## Protein profiles of laser-microdissected arteries, capillaries and parenchyma from human Alzheimer's disease and control cortex

Arteries, capillaries and the adjacent brain parenchyma were laser-microdissected from formalin-fixed, paraffin-embedded cortex of Alzheimer's disease patients and non-demented controls, then analysed by label-free proteomics. Arteries were located by staining for alpha smooth muscle actin, the contractile actin of vascular smooth muscle. The study asks whether vesicle (exosome) proteins are altered in the brain vasculature in Alzheimer's disease, a condition linked to hypertension as a risk factor.

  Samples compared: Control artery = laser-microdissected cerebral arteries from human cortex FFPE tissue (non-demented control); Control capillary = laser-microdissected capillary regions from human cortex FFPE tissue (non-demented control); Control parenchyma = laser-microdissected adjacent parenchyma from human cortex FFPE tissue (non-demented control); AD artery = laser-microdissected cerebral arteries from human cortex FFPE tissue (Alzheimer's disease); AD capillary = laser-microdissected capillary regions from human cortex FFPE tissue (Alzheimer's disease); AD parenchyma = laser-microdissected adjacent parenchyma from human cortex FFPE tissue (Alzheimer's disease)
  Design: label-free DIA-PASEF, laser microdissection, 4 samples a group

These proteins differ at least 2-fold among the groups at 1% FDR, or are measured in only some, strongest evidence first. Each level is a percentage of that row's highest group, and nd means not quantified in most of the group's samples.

Gene name	Name	Control artery	Control capillary	Control parenchyma	AD artery	AD capillary	AD parenchyma
HBD	Hemoglobin subunit delta	100	54	2	79	58	2
HBB	Hemoglobin subunit beta	100	52	2	82	68	3
HBA1	Hemoglobin subunit alpha	100	78	2	87	85	2
SLC2A1	Solute carrier family 2, facilitated glucose transporter member 1	100	85	13	73	97	9
COL4A1	Collagen alpha-1(IV) chain	100	24	5	76	27	nd
TLN1	Talin-1	100	46	9	53	38	9
VIM	Vimentin	100	31	10	65	28	10
MYL6	Myosin light polypeptide 6	100	35	15	68	39	14
LMNA	Prelamin-A/C	100	48	14	67	42	13
MYH9	Myosin-9	100	63	21	70	60	20
TPM1	Tropomyosin alpha-1 chain	100	28	18	70	31	18
CA2	Carbonic anhydrase 2	100	52	18	66	60	24
SELENBP1	Methanethiol oxidase	100	70	20	74	50	25
ACTN4	Alpha-actinin-4	100	34	22	72	33	23
HSPB1	Heat shock protein beta-1	100	26	15	85	23	15
ATP1B1	Sodium/potassium-transporting ATPase subunit beta-1	21	54	91	37	66	100
TPM4	Tropomyosin alpha-4 chain	100	41	34	74	40	23
PRDX2	Peroxiredoxin-2	100	68	28	81	71	31
H4C1	Histone H4	100	54	28	74	50	22
H1-4/H1-3/H1-2	Histone H1.4	100	65	27	76	60	19
ATP1A1	Sodium/potassium-transporting ATPase subunit alpha-1	28	56	100	41	59	91
COL1A2	Collagen alpha-2(I) chain	100	16	nd	41	16	nd
COL4A2	Collagen alpha-2(IV) chain	100	23	nd	76	29	nd
LGALS3	Galectin-3	100	69	17	72	61	33
SYN1	Synapsin-1	20	44	83	40	68	100
FN1	Fibronectin	100	60	22	52	48	18
TUBB2A	Tubulin beta-2A chain	25	51	85	53	59	100
IGHA1	Immunoglobulin heavy constant alpha 1	100	58	28	58	48	20
DNM1	Dynamin-1	22	52	81	36	53	100
ACTN1	Alpha-actinin-1	100	nd	20	68	nd	28
MYH11	Myosin-11	100	38	15	62	nd	nd
EHD2	EH domain-containing protein 2	100	34	31	75	40	25
H2AC4/H2AC25/H2AC6	Histone H2A type 1-B/E	100	77	38	92	80	30
PLP1	Myelin proteolipid protein	18	24	81	20	55	100
FGA	Fibrinogen alpha chain	100	53	20	57	41	21
HSPG2	Basement membrane-specific heparan sulfate proteoglycan core protein	100	38	nd	72	34	nd
COL6A3	Collagen alpha-3(VI) chain	100	47	nd	65	22	nd
H3-7	Histone H3-7	100	68	32	85	71	32
VDAC2	Non-selective voltage-gated ion channel VDAC2	30	69	91	50	83	100
THY1	Thy-1 membrane glycoprotein	25	42	100	47	52	78
LAMA5	Laminin subunit alpha-5	100	33	nd	72	30	nd
CAMK2A	Calcium/calmodulin-dependent protein kinase type II subunit alpha	23	52	93	39	56	100
COL6A1	Collagen alpha-1(VI) chain	100	49	nd	73	22	nd
INA	Alpha-internexin	28	51	100	33	46	63
NSF	Vesicle-fusing ATPase	29	48	81	45	63	100
TUBA4A	Tubulin alpha-4A chain	36	64	98	58	63	100
NID1	Nidogen-1	100	34	nd	81	41	nd
ANXA5	Annexin A5	100	58	40	98	87	37
ATP6V1B2	V-type proton ATPase subunit B, brain isoform	36	58	89	49	62	100
ANXA2	Annexin A2	100	77	32	76	73	34
ATP6V1D	V-type proton ATPase subunit D	28	50	93	45	77	100
COL6A2	Collagen alpha-2(VI) chain	100	39	nd	64	24	nd
H2AZ1/H2AZ2	Histone H2A.Z	100	77	37	82	47	29
CNP	2',3'-cyclic-nucleotide 3'-phosphodiesterase	27	56	100	37	62	90
CAVIN1	Caveolae-associated protein 1	100	38	nd	72	45	nd
GNB1	Guanine nucleotide-binding protein G(I)/G(S)/G(T) subunit beta-1	37	79	97	52	70	100
ANXA1	Annexin A1	100	46	32	84	39	30
COL18A1	Collagen alpha-1(XVIII) chain	100	37	nd	88	23	nd
DLST	Dihydrolipoyllysine-residue succinyltransferase component of 2-oxoglutarate dehydrogenase complex, mitochondrial	58	85	94	37	94	100
BLVRB	Flavin reductase (NADPH)	100	65	nd	57	26	nd
G6PD	Glucose-6-phosphate 1-dehydrogenase	100	64	41	58	48	36
SNCG	Gamma-synuclein	100	96	100	90	nd	37
IGSF8	Immunoglobulin superfamily member 8	36	78	100	43	70	90
VCL	Vinculin	100	35	nd	56	42	nd
VAMP2	Vesicle-associated membrane protein 2	34	41	73	50	64	100
CYB5R3	NADH-cytochrome b5 reductase 3	100	71	42	81	62	36
PDIA6	Protein disulfide-isomerase A6	77	100	36	63	78	40
HNRNPU	Heterogeneous nuclear ribonucleoprotein U	100	89	46	68	61	40
DNM3	Dynamin-3	nd	55	92	38	nd	100
TUBB	Tubulin beta chain	43	53	91	66	63	100
LAMB2	Laminin subunit beta-2	100	40	nd	84	39	nd
MCAM	Cell surface glycoprotein MUC18	100	nd	30	73	nd	nd
SPTB	Spectrin beta chain, erythrocytic	100	54	nd	72	57	nd
LMNB2	Lamin-B2	100	57	42	74	62	39
CAPZA2	F-actin-capping protein subunit alpha-2	100	84	40	76	68	53
SLC4A1	Band 3 anion transport protein	100	42	nd	62	43	nd
NFASC	Neurofascin	46	74	100	47	63	89
ATP6V1A	V-type proton ATPase catalytic subunit A	47	58	92	57	52	100
FBN1	Fibrillin-1	100	nd	nd	42	nd	nd
PTK2	Focal adhesion kinase 1	100	nd	nd	45	nd	nd
LAMC1	Laminin subunit gamma-1	100	44	nd	71	41	nd
ACTB/ACTG1	Actin, cytoplasmic 1	100	59	47	80	54	60
ATP5PB	ATP synthase peripheral stalk subunit b, mitochondrial	49	54	97	48	61	100
HSPA12A	Heat shock 70 kDa protein 12A	50	66	93	49	67	100
SPTA1	Spectrin alpha chain, erythrocytic 1	100	46	nd	67	45	nd
SLC25A4	ADP/ATP translocase 1	nd	35	71	30	46	100
ANK1	Ankyrin-1	100	75	nd	64	41	nd
CA1	Carbonic anhydrase 1	100	41	nd	77	51	nd
TGM2	Protein-glutamine gamma-glutamyltransferase 2	100	nd	nd	46	nd	nd
BPGM	Bisphosphoglycerate mutase	100	59	nd	76	54	nd
TINAGL1	Tubulointerstitial nephritis antigen-like	100	71	nd	71	54	nd
SORBS2	Sorbin and SH3 domain-containing protein 2	100	nd	nd	57	nd	nd
TNS1	Tensin-1	100	nd	nd	78	47	nd
AOC3	Amine oxidase [copper-containing] 3	100	nd	nd	50	nd	nd
MYL9	Myosin regulatory light polypeptide 9	100	nd	nd	52	nd	nd
HBG1/HBG2	Hemoglobin subunit gamma-1	100	33	nd	43	82	nd
NCAM1	Neural cell adhesion molecule 1	nd	73	89	55	72	100
CAVIN3	Caveolae-associated protein 3	100	nd	nd	53	nd	nd
ATP1A3	Sodium/potassium-transporting ATPase subunit alpha-3	nd	75	84	58	93	100
ATP6V1E1	V-type proton ATPase subunit E 1	nd	nd	93	56	nd	100
NID2	Nidogen-2	100	56	nd	85	63	nd
HNRNPH1/HNRNPH2	Heterogeneous nuclear ribonucleoprotein H	100	59	63	77	nd	58
COL1A1	Collagen alpha-1(I) chain	100	nd	nd	59	79	nd
RRAS	Ras-related protein R-Ras	100	nd	nd	91	55	nd
SEPTIN5	Septin-5	nd	nd	82	67	nd	100
DCLK1	Serine/threonine-protein kinase DCLK1	nd	nd	84	95	77	100
EMILIN1	EMILIN-1	100	nd	nd	78	nd	nd
BCAM	Basal cell adhesion molecule	100	nd	nd	83	nd	nd
EPB41L1	Band 4.1-like protein 1	nd	nd	100	nd	83	95

Artery samples are highest for vessel-wall proteins: basement-membrane collagen IV, the smooth muscle myosin MYH11, vimentin, talin and vinculin. Synaptic and neuronal proteins such as synapsin-1, CaMKII alpha, dynamin-1 and the Na/K-ATPase peak in parenchyma, with capillary regions in between, as expected since capillary cuts include surrounding neuropil. The high hemoglobin levels in arteries likely reflect blood retained in vessel lumens, not protein made by the vessel wall.